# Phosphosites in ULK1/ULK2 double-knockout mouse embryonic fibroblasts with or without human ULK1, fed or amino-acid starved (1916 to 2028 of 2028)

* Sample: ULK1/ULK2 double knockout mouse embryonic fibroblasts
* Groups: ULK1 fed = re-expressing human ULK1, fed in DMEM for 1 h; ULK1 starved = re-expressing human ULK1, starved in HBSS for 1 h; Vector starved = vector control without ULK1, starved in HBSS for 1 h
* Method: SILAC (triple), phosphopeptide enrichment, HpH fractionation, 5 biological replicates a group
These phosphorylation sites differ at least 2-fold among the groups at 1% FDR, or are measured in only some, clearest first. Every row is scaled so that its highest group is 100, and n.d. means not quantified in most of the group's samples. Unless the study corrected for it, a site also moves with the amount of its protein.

| gene name | site | accession | protein | ULK1 fed | ULK1 starved | Vector starved |
| --- | --- | --- | --- | --- | --- | --- |
| Pdzd8 | S960 | B9EJ80 | PDZ domain-containing protein 8 | 100 | 73 | 50 |
| Luzp1 | S887 | Q8R4U7 | Leucine zipper protein 1 | 100 | 46 | 54 |
| Champ1 | T371 | Q8K327 | Chromosome alignment-maintaining phosphoprotein 1 | 100 | 45 | 44 |
| Cad | T1884 | B2RQC6 | Multifunctional protein CAD | 100 | 50 | 63 |
| Arfgap3 | T202 | Q9D8S3 | ADP-ribosylation factor GTPase-activating protein 3 | 100 | 46 | 52 |
| Tmpo | S166 | Q61033 | Lamina-associated polypeptide 2, isoforms alpha/zeta | 49 | 100 | 99 |
| Rmdn2 | S121 | Q8BSE0 | Regulator of microtubule dynamics protein 2 | 100 | 90 | 50 |
| E2f8 | S416 | Q58FA4 | Transcription factor E2F8 | 100 | 44 | 45 |
| Prune2 | S1450 | Q52KR3 | Protein prune homolog 2 | 43 | 100 | 91 |
| Donson | S9 | Q9QXP4 | Protein downstream neighbor of Son | 100 | 44 | 41 |
| Pum3 | S13 | Q8BKS9 | Pumilio homolog 3 | 100 | 47 | 50 |
| Donson | S26 | Q9QXP4 | Protein downstream neighbor of Son | 100 | 47 | 55 |
| Secisbp2 | S229 | Q3U1C4 | Selenocysteine insertion sequence-binding protein 2 | 100 | 49 | 57 |
| Bsg | T358 | P18572 | Basigin | 47 | 80 | 100 |
| Wbp4 | S97 | Q61048 | WW domain-binding protein 4 | 49 | 81 | 100 |
| Irs1 | S857 | P35569 | Insulin receptor substrate 1 | 100 | 54 | 48 |
| Slc6a9 | S684 | P28571 | Sodium- and chloride-dependent glycine transporter 1 | 46 | 100 | 81 |
| Sorbs1 | S204 | Q62417 | Sorbin and SH3 domain-containing protein 1 | 49 | 63 | 100 |
| Ift122 | S1084 | Q6NWV3 | Intraflagellar transport protein 122 homolog | 78 | 100 | 43 |
| Necap1 | T211 | Q9CR95 | Adaptin ear-binding coat-associated protein 1 | 43 | 74 | 100 |
| Cnksr3 | S433 | Q8BMA3 | Connector enhancer of kinase suppressor of ras 3 | 100 | 49 | 69 |
| Rfx7 | S322 | F8VPJ6 | DNA-binding protein RFX7 | 40 | 84 | 100 |
| Arhgap21 | S438 | Q6DFV3 | Rho GTPase-activating protein 21 | 49 | 87 | 100 |
| Snrpc | S17 | Q62241 | U1 small nuclear ribonucleoprotein C | 100 | 42 | 52 |
| Bnip3l | S136 | Q9Z2F7 | BCL2/adenovirus E1B 19 kDa protein-interacting protein 3-like | 70 | 100 | 43 |
| Pitpnm3 | S504 | Q3UHE1 | Membrane-associated phosphatidylinositol transfer protein 3 | 99 | 100 | 46 |
| Gipc1 | S225 | Q9Z0G0 | PDZ domain-containing protein GIPC1 | 48 | 61 | 100 |
| Cpeb4 | S252 | Q7TN98 | Cytoplasmic polyadenylation element-binding protein 4 | 100 | 80 | 50 |
| Rapgef1 | S230 | Q3UHC1 | CRK SH3-binding GNRP | 49 | 69 | 100 |
| Sgta | S303 | Q8BJU0 | Small glutamine-rich tetratricopeptide repeat-containing protein alpha | 100 | 51 | 47 |
| Sync | S314 | Q9EPM5 | Syncoilin | 45 | 74 | 100 |
| Cdkn2a | S99 | Q64364 | Tumor suppressor ARF | 96 | 100 | 49 |
| Hmox1 | S229 | P14901 | Heme oxygenase 1 | 100 | 67 | 44 |
| Map2 | S1161 | P20357 | Microtubule-associated protein 2 | 100 | 66 | 47 |
| Psma5 | S16 | Q9Z2U1 | Proteasome subunit alpha type-5 | 100 | 54 | 44 |
| Akap13 | S1608 | E9Q394 | A-kinase anchor protein 13 | 100 | 52 | 43 |
| Hexim1 | S98 | Q8R409 | Protein HEXIM1 | 45 | 80 | 100 |
| Cic | S563 | Q924A2 | Protein capicua homolog | 39 | 87 | 100 |
| Mcm8 | S623 | Q9CWV1 | DNA helicase MCM8 | 100 | 46 | 46 |
| Sh2b3 | S102 | O09039 | SH2B adapter protein 3 | 49 | 100 | 69 |
| Zcchc8 | S503 | Q9CYA6 | Zinc finger CCHC domain-containing protein 8 | 100 | 58 | 44 |
| Sec62 | S357 | Q8BU14 | Translocation protein SEC62 | 100 | 89 | 49 |
| Sall2 | S243 | Q9QX96 | Sal-like protein 2 | 100 | 49 | 70 |
| Arfip1 | S132 | G5E8V9 | Arfaptin-1 | 100 | 48 | 44 |
| Slc7a6 | S8 | Q8BGK6 | Y+L amino acid transporter 2 | 100 | 47 | 49 |
| Mylk | S1801 | Q6PDN3 | Myosin light chain kinase, smooth muscle | 100 | 48 | 68 |
| Thoc2 | T1285 | B1AZI6 | THO complex subunit 2 | 48 | 84 | 100 |
| Q80X32 | S137 | Q80X32 | UPF0461 protein C5orf24 homolog | 100 | 46 | 80 |
| Mars1 | T895 | Q68FL6 | Methionine--tRNA ligase, cytoplasmic | 100 | 49 | 75 |
| Kif26b | S1986 | Q7TNC6 | Kinesin-like protein KIF26B | 100 | 48 | 69 |
| Pif1 | S164 | Q80SX8 | ATP-dependent DNA helicase PIF1 | 100 | 49 | 48 |
| Pop1 | S784 | Q8K205 | Processing of 1, ribonuclease P/MRP family, (S. cerevisiae) | 40 | 90 | 100 |
| Knl1 | S60 | Q66JQ7 | Outer kinetochore KNL1 complex subunit KNL1 | 100 | 52 | 49 |
| Auts2 | S1235 | A0A087WPF7 | Autism susceptibility gene 2 protein homolog | 45 | 43 | 100 |
| Nes | S1481 | Q6P5H2 | Nestin | 42 | 100 | 69 |
| Ankle2 | S275 | Q6P1H6 | Ankyrin repeat and LEM domain-containing protein 2 | 100 | 50 | 69 |
| Kif13b | S1794 | E9Q4K7 | Kinesin-like protein | 50 | 57 | 100 |
| Rsl1d1 | T399 | Q8BVY0 | Ribosomal L1 domain-containing protein 1 | 100 | 45 | 53 |
| Mybbp1a | T1277 | Q7TPV4 | Myb-binding protein 1A | 100 | 44 | 53 |
| Hcfc1 | S2030 | Q61191 | Host cell factor 1 | 100 | 58 | 48 |
| Tp53bp1 | T305 | P70399 | TP53-binding protein 1 | 100 | 64 | 46 |
| Tab2 | S524 | Q99K90 | TGF-beta-activated kinase 1 and MAP3K7-binding protein 2 | 47 | 73 | 100 |
| Tacc3 | T59 | Q9JJ11 | Transforming acidic coiled-coil-containing protein 3 | 100 | 43 | 70 |
| Rhbdf1 | T180 | Q6PIX5 | Inactive rhomboid protein 1 | 89 | 100 | 44 |
| Trrap | S749 | Q80YV3 | Transformation/transcription domain-associated protein | 100 | 67 | 49 |
| Mybbp1a | S1318 | Q7TPV4 | Myb-binding protein 1A | 100 | 47 | 53 |
| Tap1 | S464 | P21958 | Antigen peptide transporter 1 | 100 | 45 | 41 |
| Pgm3 | S64 | Q9CYR6 | Phosphoacetylglucosamine mutase | 43 | 100 | 98 |
| Gpbp1 | S49 | Q6NXH3 | Vasculin | 100 | 52 | 48 |
| Znf263 | S333 | Q8CF60 | Zinc finger protein 263 | 100 | 53 | 48 |
| Mecom | S728 | P14404 | Histone-lysine N-methyltransferase MECOM | 100 | 49 | 69 |
| Ctdspl2 | T86 | Q8BG15 | CTD small phosphatase-like protein 2 | 100 | 44 | 82 |
| Sp100 | S314 | O35892 | Nuclear autoantigen Sp-100 | 100 | 48 | 81 |
| Ahnak | S4906 | E9Q616 | AHNAK nucleoprotein | 100 | 48 | 59 |
| Nolc1 | S394 | E9Q5C9 | Nucleolar and coiled-body phosphoprotein 1 | 100 | 48 | 48 |
| Gemin8 | S181 | Q8BHE1 | Gem-associated protein 8 | 49 | 77 | 100 |
| Trio | S1745 | Q0KL02 | Triple functional domain protein | 46 | 83 | 100 |
| Iqsec1 | S251 | Q8R0S2 | IQ motif and SEC7 domain-containing protein 1 | 68 | 100 | 49 |
| Orc1 | S255 | Q9Z1N2 | Origin recognition complex subunit 1 | 46 | 100 | 77 |
| Dync1li1 | S398 | Q8R1Q8 | Cytoplasmic dynein 1 light intermediate chain 1 | 100 | 47 | 67 |
| Bahd1 | S8 | Q497V6 | Bromo adjacent homology domain-containing 1 protein | 100 | 47 | 75 |
| Bach2 | S314 | P97303 | Transcription regulator protein BACH2 | 48 | 100 | 49 |
| Fryl | S1979 | F8VQ05 | FRY like transcription coactivator | 44 | 49 | 100 |
| Ppp1r37 | S566 | Q8BKR5 | Protein phosphatase 1 regulatory subunit 37 | 45 | 69 | 100 |
| Npm1 | T217 | Q61937 | Nucleophosmin | 100 | 49 | 52 |
| Spns1 | S518 | Q8R0G7 | Protein spinster homolog 1 | 100 | 88 | 50 |
| Dclk1 | S2 | Q9JLM8 | Serine/threonine-protein kinase DCLK1 | 100 | 50 | 54 |
| Sugp2 | S206 | Q8CH09 | SURP and G-patch domain-containing protein 2 | 100 | 48 | 68 |
| Mark1 | S468 | Q8VHJ5 | Serine/threonine-protein kinase MARK1 | 100 | 46 | 66 |
| Fndc3a | S100 | Q8BX90 | Fibronectin type-III domain-containing protein 3A | 100 | 44 | 70 |
| Ankle2 | S535 | Q6P1H6 | Ankyrin repeat and LEM domain-containing protein 2 | 100 | 47 | 62 |
| Mybbp1a | S1303 | Q7TPV4 | Myb-binding protein 1A | 100 | 50 | 66 |
| Nop56 | S566 | Q9D6Z1 | Nucleolar protein 56 | 100 | 46 | 58 |
| Ogfr | S452 | Q99PG2 | Opioid growth factor receptor | 50 | 100 | 87 |
| Apbb2 | T343 | Q9DBR4 | Amyloid beta precursor protein binding family B member 2 | 100 | 46 | 63 |
| Rab3il1 | S169 | Q8VDV3 | Guanine nucleotide exchange factor for Rab-3A | 100 | 49 | 74 |
| Bag3 | S360 | Q9JLV1 | BAG family molecular chaperone regulator 3 | 48 | 100 | 86 |
| Ccnb1 | S53 | P24860 | G2/mitotic-specific cyclin-B1 | 100 | 48 | 67 |
| Hectd1 | S1516 | Q69ZR2 | E3 ubiquitin-protein ligase HECTD1 | 58 | 100 | 46 |
| Numa1 | S1812 | E9Q7G0 | Nuclear mitotic apparatus protein 1 | 48 | 100 | 64 |
| Fat4 | S4878 | Q2PZL6 | Protocadherin Fat 4 | 100 | 50 | 79 |
| Tecpr2 | S792 | Q3UH45 | Tectonin beta-propeller repeat containing 2 | 46 | 76 | 100 |
| Cdc42bpa | S1708 | Q3UU96 | Serine/threonine-protein kinase MRCK alpha | 49 | 87 | 100 |
| Dtl | S484 | Q3TLR7 | Denticleless protein homolog | 100 | 50 | 69 |
| Mybbp1a | T1232 | Q7TPV4 | Myb-binding protein 1A | 100 | 49 | 56 |
| Baiap2l1 | S421 | Q9DBJ3 | BAR/IMD domain-containing adapter protein 2-like 1 | 100 | 49 | 72 |
| Znf106 | S876 | O88466 | Zinc finger protein 106 | 49 | 94 | 100 |
| Ash1l | S622 | Q99MY8 | Histone-lysine N-methyltransferase ASH1L | 100 | 48 | 62 |
| Znf800 | S420 | Q0VEE6 | Zinc finger protein 800 | 49 | 93 | 100 |
| Exo1 | S508 | Q9QZ11 | Exonuclease 1 | 100 | 50 | 50 |
| Ppp1r14b | S32 | Q62084 | Protein phosphatase 1 regulatory subunit 14B | 100 | 48 | 55 |
| Polr1a | S176 | O35134 | DNA-directed RNA polymerase I subunit RPA1 | 50 | 100 | 63 |
| Gle1 | S99 | Q8R322 | mRNA export factor GLE1 | 50 | 52 | 100 |